Title: Plasma metabolites in young women at baseline and after drinking apple or cranberry juice

Healthy women aged 21 to 29 with normal body weight avoided foods rich in procyanidins, such as berries, apples, grapes, chocolate and plums. A fasting baseline blood sample was taken. They then drank 250 ml of cranberry or apple juice each morning and evening for three days, and gave blood 30 minutes after one more bottle on the fourth morning. After a two-week washout each woman switched to the other juice, so every participant supplied plasma under both juices. Cranberries and apples both contain procyanidins and other phenolic compounds, which are broken down by gut microbes and conjugated by the liver into sulfates, glucuronides and glycine conjugates that enter the blood.

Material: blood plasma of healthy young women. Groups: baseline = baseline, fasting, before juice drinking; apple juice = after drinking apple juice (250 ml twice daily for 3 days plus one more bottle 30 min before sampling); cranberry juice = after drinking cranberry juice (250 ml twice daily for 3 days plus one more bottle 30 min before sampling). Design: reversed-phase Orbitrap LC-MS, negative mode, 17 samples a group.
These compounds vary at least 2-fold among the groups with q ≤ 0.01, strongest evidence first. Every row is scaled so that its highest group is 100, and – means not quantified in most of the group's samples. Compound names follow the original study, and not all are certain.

• Vanilloloside [baseline = 1, apple juice = 1, cranberry juice = 100]
• Ferulic acid sulfate [baseline = 5, apple juice = 7, cranberry juice = 100]
• Vanilloylglycine [baseline = 10, apple juice = 9, cranberry juice = 100]
• Pimelic acid [baseline = 7, apple juice = 5, cranberry juice = 100]
• Catechol sulfate [baseline = 17, apple juice = 25, cranberry juice = 100]
• 2-Hydroxyhippuric acid [baseline = 15, apple juice = 18, cranberry juice = 100]

The metabolites that peak after cranberry juice are almost all small phenolic compounds and their conjugates: ferulic acid sulfate, catechol sulfate, vanilloylglycine and 2-hydroxyhippuric acid. These are typical host and gut-microbial breakdown products of dietary polyphenols. Vanilloloside, a vanillyl alcohol glucoside, stays near baseline after apple juice, which fits a compound taken in with the cranberry juice itself. Because blood was drawn 30 minutes after a final drink, these levels reflect recent intake as well as three days of regular drinking. The compound names are assigned by accurate mass, so isomers cannot be ruled out.